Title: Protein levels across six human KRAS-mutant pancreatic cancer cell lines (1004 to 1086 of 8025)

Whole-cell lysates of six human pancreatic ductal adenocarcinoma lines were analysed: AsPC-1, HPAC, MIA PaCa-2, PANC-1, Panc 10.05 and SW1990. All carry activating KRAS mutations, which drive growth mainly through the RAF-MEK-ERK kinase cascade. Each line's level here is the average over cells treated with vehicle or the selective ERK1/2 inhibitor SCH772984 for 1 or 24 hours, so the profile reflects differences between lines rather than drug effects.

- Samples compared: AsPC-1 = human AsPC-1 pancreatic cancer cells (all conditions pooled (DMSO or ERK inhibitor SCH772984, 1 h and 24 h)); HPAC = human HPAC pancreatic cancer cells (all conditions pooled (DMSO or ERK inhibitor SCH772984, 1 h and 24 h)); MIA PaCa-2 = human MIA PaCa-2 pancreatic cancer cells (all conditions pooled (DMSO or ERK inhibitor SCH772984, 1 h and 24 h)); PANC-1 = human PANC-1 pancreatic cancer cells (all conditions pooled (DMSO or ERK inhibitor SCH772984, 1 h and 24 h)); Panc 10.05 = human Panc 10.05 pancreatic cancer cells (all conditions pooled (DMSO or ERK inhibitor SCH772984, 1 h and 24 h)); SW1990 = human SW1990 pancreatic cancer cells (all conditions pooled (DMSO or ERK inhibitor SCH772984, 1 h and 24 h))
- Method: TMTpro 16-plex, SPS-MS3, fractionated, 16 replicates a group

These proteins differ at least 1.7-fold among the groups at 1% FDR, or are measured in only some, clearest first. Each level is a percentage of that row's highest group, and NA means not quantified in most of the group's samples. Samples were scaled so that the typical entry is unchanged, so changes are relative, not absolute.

{"gene name": "ACSL5", "accession": "Q9ULC5", "AsPC-1": 100, "HPAC": "NA", "MIA PaCa-2": "NA", "PANC-1": "NA", "Panc 10.05": 10, "SW1990": 3}
{"gene name": "TIMM21", "accession": "Q9BVV7", "AsPC-1": 3, "HPAC": 22, "MIA PaCa-2": 100, "PANC-1": 24, "Panc 10.05": 23, "SW1990": 7}
{"gene name": "MTHFSD", "accession": "Q2M296", "AsPC-1": 3, "HPAC": 23, "MIA PaCa-2": 65, "PANC-1": 24, "Panc 10.05": 100, "SW1990": 29}
{"gene name": "EIF4ENIF1", "accession": "Q9NRA8", "AsPC-1": 37, "HPAC": 56, "MIA PaCa-2": 100, "PANC-1": 79, "Panc 10.05": 3, "SW1990": 62}
{"gene name": "SCHIP1/IQCJ-SCHIP1", "accession": "P0DPB3", "AsPC-1": "NA", "HPAC": 3, "MIA PaCa-2": "NA", "PANC-1": 3, "Panc 10.05": 36, "SW1990": 100}
{"gene name": "SAMHD1", "accession": "Q9Y3Z3", "AsPC-1": 3, "HPAC": 3, "MIA PaCa-2": 34, "PANC-1": 7, "Panc 10.05": 16, "SW1990": 100}
{"gene name": "PPP1R14B", "accession": "Q96C90", "AsPC-1": 16, "HPAC": 100, "MIA PaCa-2": 9, "PANC-1": 5, "Panc 10.05": 24, "SW1990": 3}
{"gene name": "LPXN", "accession": "O60711", "AsPC-1": 3, "HPAC": 97, "MIA PaCa-2": 100, "PANC-1": "NA", "Panc 10.05": "NA", "SW1990": 38}
{"gene name": "SDHAF2", "accession": "Q9NX18", "AsPC-1": 20, "HPAC": 100, "MIA PaCa-2": 42, "PANC-1": 27, "Panc 10.05": 62, "SW1990": 3}
{"gene name": "MANEA", "accession": "Q5SRI9", "AsPC-1": 100, "HPAC": 3, "MIA PaCa-2": 50, "PANC-1": 68, "Panc 10.05": "NA", "SW1990": "NA"}
{"gene name": "IBTK", "accession": "Q9P2D0", "AsPC-1": 15, "HPAC": 4, "MIA PaCa-2": 7, "PANC-1": 100, "Panc 10.05": 11, "SW1990": 3}
{"gene name": "SPICE1", "accession": "Q8N0Z3", "AsPC-1": 3, "HPAC": 10, "MIA PaCa-2": "NA", "PANC-1": 4, "Panc 10.05": 100, "SW1990": 57}
{"gene name": "BICRA", "accession": "Q9NZM4", "AsPC-1": "NA", "HPAC": 3, "MIA PaCa-2": 15, "PANC-1": "NA", "Panc 10.05": 17, "SW1990": 100}
{"gene name": "FBXO2", "accession": "Q9UK22", "AsPC-1": "NA", "HPAC": 86, "MIA PaCa-2": 100, "PANC-1": 60, "Panc 10.05": 4, "SW1990": 3}
{"gene name": "IFRD1", "accession": "O00458", "AsPC-1": "NA", "HPAC": 5, "MIA PaCa-2": 3, "PANC-1": 100, "Panc 10.05": "NA", "SW1990": "NA"}
{"gene name": "PLAU", "accession": "P00749", "AsPC-1": 31, "HPAC": 18, "MIA PaCa-2": 3, "PANC-1": 29, "Panc 10.05": 100, "SW1990": 37}
{"gene name": "CORO2A", "accession": "Q92828", "AsPC-1": 100, "HPAC": 22, "MIA PaCa-2": "NA", "PANC-1": "NA", "Panc 10.05": 3, "SW1990": 14}
{"gene name": "SERPINB9", "accession": "P50453", "AsPC-1": 15, "HPAC": 3, "MIA PaCa-2": 100, "PANC-1": 3, "Panc 10.05": 17, "SW1990": 76}
{"gene name": "LCN2", "accession": "P80188", "AsPC-1": 100, "HPAC": 21, "MIA PaCa-2": "NA", "PANC-1": 3, "Panc 10.05": 77, "SW1990": 77}
{"gene name": "ACP2", "accession": "P11117", "AsPC-1": 100, "HPAC": 16, "MIA PaCa-2": 5, "PANC-1": 66, "Panc 10.05": 3, "SW1990": 15}
{"gene name": "AFF3", "accession": "P51826", "AsPC-1": 70, "HPAC": 100, "MIA PaCa-2": 3, "PANC-1": 29, "Panc 10.05": "NA", "SW1990": 44}
{"gene name": "DIAPH3", "accession": "Q9NSV4", "AsPC-1": 3, "HPAC": 12, "MIA PaCa-2": 45, "PANC-1": 36, "Panc 10.05": 76, "SW1990": 100}
{"gene name": "AFMID", "accession": "Q63HM1", "AsPC-1": 24, "HPAC": 3, "MIA PaCa-2": 100, "PANC-1": "NA", "Panc 10.05": "NA", "SW1990": 23}
{"gene name": "MLF2", "accession": "Q15773", "AsPC-1": 27, "HPAC": 29, "MIA PaCa-2": 100, "PANC-1": 6, "Panc 10.05": 3, "SW1990": 41}
{"gene name": "AGGF1", "accession": "Q8N302", "AsPC-1": 3, "HPAC": "NA", "MIA PaCa-2": 100, "PANC-1": 20, "Panc 10.05": 20, "SW1990": 3}
{"gene name": "UBXN6", "accession": "Q9BZV1", "AsPC-1": 67, "HPAC": 39, "MIA PaCa-2": 39, "PANC-1": 3, "Panc 10.05": 100, "SW1990": 29}
{"gene name": "SORBS3", "accession": "O60504", "AsPC-1": 49, "HPAC": 8, "MIA PaCa-2": 20, "PANC-1": 3, "Panc 10.05": 22, "SW1990": 100}
{"gene name": "JAGN1", "accession": "Q8N5M9", "AsPC-1": 89, "HPAC": 100, "MIA PaCa-2": 42, "PANC-1": 40, "Panc 10.05": 29, "SW1990": 3}
{"gene name": "HOXC13", "accession": "P31276", "AsPC-1": 3, "HPAC": "NA", "MIA PaCa-2": "NA", "PANC-1": 100, "Panc 10.05": "NA", "SW1990": "NA"}
{"gene name": "HSPA2", "accession": "P54652", "AsPC-1": 50, "HPAC": 21, "MIA PaCa-2": 3, "PANC-1": 100, "Panc 10.05": 52, "SW1990": 12}
{"gene name": "SPCS1", "accession": "Q9Y6A9", "AsPC-1": 45, "HPAC": 100, "MIA PaCa-2": 67, "PANC-1": 92, "Panc 10.05": 35, "SW1990": 3}
{"gene name": "LDLRAP1", "accession": "Q5SW96", "AsPC-1": 21, "HPAC": 100, "MIA PaCa-2": 18, "PANC-1": 87, "Panc 10.05": 3, "SW1990": 7}
{"gene name": "TMCO3", "accession": "Q6UWJ1", "AsPC-1": 31, "HPAC": 100, "MIA PaCa-2": "NA", "PANC-1": "NA", "Panc 10.05": 3, "SW1990": 25}
{"gene name": "KALRN", "accession": "O60229", "AsPC-1": 100, "HPAC": 16, "MIA PaCa-2": 19, "PANC-1": 19, "Panc 10.05": 9, "SW1990": 3}
{"gene name": "TEX2", "accession": "Q8IWB9", "AsPC-1": 3, "HPAC": 22, "MIA PaCa-2": 100, "PANC-1": 73, "Panc 10.05": 12, "SW1990": 65}
{"gene name": "VRK2", "accession": "Q86Y07", "AsPC-1": 58, "HPAC": 9, "MIA PaCa-2": 33, "PANC-1": 100, "Panc 10.05": 70, "SW1990": 3}
{"gene name": "PRXL2B", "accession": "Q8TBF2", "AsPC-1": 47, "HPAC": 76, "MIA PaCa-2": 59, "PANC-1": 3, "Panc 10.05": 34, "SW1990": 100}
{"gene name": "RPUSD3", "accession": "Q6P087", "AsPC-1": 27, "HPAC": 10, "MIA PaCa-2": 63, "PANC-1": 100, "Panc 10.05": 80, "SW1990": 3}
{"gene name": "SUOX", "accession": "P51687", "AsPC-1": "NA", "HPAC": 8, "MIA PaCa-2": 100, "PANC-1": 3, "Panc 10.05": "NA", "SW1990": 12}
{"gene name": "DDX43", "accession": "Q9NXZ2", "AsPC-1": 40, "HPAC": "NA", "MIA PaCa-2": 4, "PANC-1": 100, "Panc 10.05": 4, "SW1990": 3}
{"gene name": "PTGR3", "accession": "Q8N4Q0", "AsPC-1": 58, "HPAC": 93, "MIA PaCa-2": 100, "PANC-1": 79, "Panc 10.05": 64, "SW1990": 3}
{"gene name": "MAP3K11", "accession": "Q16584", "AsPC-1": 62, "HPAC": "NA", "MIA PaCa-2": 46, "PANC-1": 31, "Panc 10.05": 3, "SW1990": 100}
{"gene name": "EPC2", "accession": "Q52LR7", "AsPC-1": 3, "HPAC": 18, "MIA PaCa-2": "NA", "PANC-1": "NA", "Panc 10.05": 100, "SW1990": 4}
{"gene name": "FARS2", "accession": "O95363", "AsPC-1": 17, "HPAC": 27, "MIA PaCa-2": 51, "PANC-1": 40, "Panc 10.05": 100, "SW1990": 3}
{"gene name": "PPP2R5C", "accession": "Q13362", "AsPC-1": 62, "HPAC": 41, "MIA PaCa-2": 37, "PANC-1": 25, "Panc 10.05": 3, "SW1990": 100}
{"gene name": "GALNT4", "accession": "Q8N4A0", "AsPC-1": 100, "HPAC": 12, "MIA PaCa-2": 3, "PANC-1": 5, "Panc 10.05": 4, "SW1990": 7}
{"gene name": "SUPT20H", "accession": "Q8NEM7", "AsPC-1": "NA", "HPAC": 3, "MIA PaCa-2": 53, "PANC-1": 29, "Panc 10.05": 100, "SW1990": "NA"}
{"gene name": "VPS26C", "accession": "O14972", "AsPC-1": 13, "HPAC": "NA", "MIA PaCa-2": 3, "PANC-1": 100, "Panc 10.05": "NA", "SW1990": 5}
{"gene name": "PANK3", "accession": "Q9H999", "AsPC-1": 3, "HPAC": 19, "MIA PaCa-2": 41, "PANC-1": 100, "Panc 10.05": 33, "SW1990": "NA"}
{"gene name": "CENPM", "accession": "Q9NSP4", "AsPC-1": 21, "HPAC": 100, "MIA PaCa-2": 3, "PANC-1": 18, "Panc 10.05": 5, "SW1990": 18}
{"gene name": "RC3H2", "accession": "Q9HBD1", "AsPC-1": "NA", "HPAC": 16, "MIA PaCa-2": 5, "PANC-1": 19, "Panc 10.05": 100, "SW1990": 3}
{"gene name": "PSEN1", "accession": "P49768", "AsPC-1": 23, "HPAC": 24, "MIA PaCa-2": 3, "PANC-1": 20, "Panc 10.05": 3, "SW1990": 100}
{"gene name": "MRPL38", "accession": "Q96DV4", "AsPC-1": 8, "HPAC": 100, "MIA PaCa-2": 7, "PANC-1": 6, "Panc 10.05": 3, "SW1990": 5}
{"gene name": "MBD4", "accession": "O95243", "AsPC-1": 3, "HPAC": 100, "MIA PaCa-2": 51, "PANC-1": 24, "Panc 10.05": 55, "SW1990": 77}
{"gene name": "ARHGAP32", "accession": "A7KAX9", "AsPC-1": 10, "HPAC": 100, "MIA PaCa-2": 3, "PANC-1": 42, "Panc 10.05": 30, "SW1990": 7}
{"gene name": "IFT74", "accession": "Q96LB3", "AsPC-1": 3, "HPAC": 51, "MIA PaCa-2": 100, "PANC-1": 31, "Panc 10.05": 83, "SW1990": 58}
{"gene name": "RPS6KB1", "accession": "P23443", "AsPC-1": 3, "HPAC": 43, "MIA PaCa-2": 26, "PANC-1": 7, "Panc 10.05": 100, "SW1990": 38}
{"gene name": "RMDN2", "accession": "Q96LZ7", "AsPC-1": 100, "HPAC": 31, "MIA PaCa-2": 6, "PANC-1": 3, "Panc 10.05": "NA", "SW1990": 5}
{"gene name": "TTC38", "accession": "Q5R3I4", "AsPC-1": 100, "HPAC": 20, "MIA PaCa-2": 51, "PANC-1": 29, "Panc 10.05": 18, "SW1990": 3}
{"gene name": "ARHGAP8", "accession": "P85298", "AsPC-1": "NA", "HPAC": 84, "MIA PaCa-2": "NA", "PANC-1": "NA", "Panc 10.05": 100, "SW1990": 3}
{"gene name": "CBR3", "accession": "O75828", "AsPC-1": 16, "HPAC": 96, "MIA PaCa-2": 100, "PANC-1": 3, "Panc 10.05": 33, "SW1990": 27}
{"gene name": "PAM", "accession": "P19021", "AsPC-1": 100, "HPAC": 34, "MIA PaCa-2": "NA", "PANC-1": 3, "Panc 10.05": 17, "SW1990": "NA"}
{"gene name": "CBFB", "accession": "Q13951", "AsPC-1": 3, "HPAC": 100, "MIA PaCa-2": 17, "PANC-1": 34, "Panc 10.05": 28, "SW1990": 17}
{"gene name": "MYLK", "accession": "Q15746", "AsPC-1": 100, "HPAC": 7, "MIA PaCa-2": 3, "PANC-1": 3, "Panc 10.05": 4, "SW1990": 34}
{"gene name": "PATJ", "accession": "Q8NI35", "AsPC-1": 3, "HPAC": 24, "MIA PaCa-2": 18, "PANC-1": 17, "Panc 10.05": 100, "SW1990": 23}
{"gene name": "CENPV", "accession": "Q7Z7K6", "AsPC-1": 33, "HPAC": 15, "MIA PaCa-2": 17, "PANC-1": 100, "Panc 10.05": 17, "SW1990": 3}
{"gene name": "TWSG1", "accession": "Q9GZX9", "AsPC-1": 3, "HPAC": 21, "MIA PaCa-2": 33, "PANC-1": 18, "Panc 10.05": 100, "SW1990": 46}
{"gene name": "GRB10", "accession": "Q13322", "AsPC-1": 100, "HPAC": 3, "MIA PaCa-2": "NA", "PANC-1": 38, "Panc 10.05": "NA", "SW1990": 11}
{"gene name": "YY1AP1", "accession": "Q9H869", "AsPC-1": 3, "HPAC": 100, "MIA PaCa-2": 17, "PANC-1": "NA", "Panc 10.05": "NA", "SW1990": 37}
{"gene name": "RNF10", "accession": "Q8N5U6", "AsPC-1": 7, "HPAC": 100, "MIA PaCa-2": 4, "PANC-1": 27, "Panc 10.05": 7, "SW1990": 3}
{"gene name": "ITPR2", "accession": "Q14571", "AsPC-1": 100, "HPAC": 50, "MIA PaCa-2": 31, "PANC-1": 74, "Panc 10.05": 3, "SW1990": 10}
{"gene name": "TRERF1", "accession": "Q96PN7", "AsPC-1": 6, "HPAC": 52, "MIA PaCa-2": 53, "PANC-1": 100, "Panc 10.05": 3, "SW1990": 33}
{"gene name": "TUBGCP6", "accession": "Q96RT7", "AsPC-1": 100, "HPAC": 5, "MIA PaCa-2": 3, "PANC-1": 28, "Panc 10.05": 53, "SW1990": 11}
{"gene name": "TRIM3", "accession": "O75382", "AsPC-1": 100, "HPAC": 3, "MIA PaCa-2": 12, "PANC-1": 47, "Panc 10.05": 21, "SW1990": 28}
{"gene name": "SPAG5", "accession": "Q96R06", "AsPC-1": 3, "HPAC": 11, "MIA PaCa-2": 100, "PANC-1": 54, "Panc 10.05": 22, "SW1990": 39}
{"gene name": "BAIAP2L1", "accession": "Q9UHR4", "AsPC-1": 100, "HPAC": 45, "MIA PaCa-2": 3, "PANC-1": 36, "Panc 10.05": 21, "SW1990": 14}
{"gene name": "CBLC", "accession": "Q9ULV8", "AsPC-1": 6, "HPAC": 46, "MIA PaCa-2": "NA", "PANC-1": "NA", "Panc 10.05": 100, "SW1990": 3}
{"gene name": "CTDNEP1", "accession": "O95476", "AsPC-1": 3, "HPAC": "NA", "MIA PaCa-2": 60, "PANC-1": 26, "Panc 10.05": "NA", "SW1990": 100}
{"gene name": "CAVIN1", "accession": "Q6NZI2", "AsPC-1": 13, "HPAC": 3, "MIA PaCa-2": 17, "PANC-1": 23, "Panc 10.05": 18, "SW1990": 100}
{"gene name": "HPDL", "accession": "Q96IR7", "AsPC-1": 20, "HPAC": 100, "MIA PaCa-2": 34, "PANC-1": 6, "Panc 10.05": 3, "SW1990": 23}
{"gene name": "FBXO3", "accession": "Q9UK99", "AsPC-1": 22, "HPAC": 3, "MIA PaCa-2": 6, "PANC-1": 39, "Panc 10.05": 100, "SW1990": 26}
{"gene name": "SEC11C", "accession": "Q9BY50", "AsPC-1": 8, "HPAC": 50, "MIA PaCa-2": 21, "PANC-1": 7, "Panc 10.05": 3, "SW1990": 100}
{"gene name": "ITFG2", "accession": "Q969R8", "AsPC-1": 3, "HPAC": 100, "MIA PaCa-2": 42, "PANC-1": "NA", "Panc 10.05": "NA", "SW1990": 54}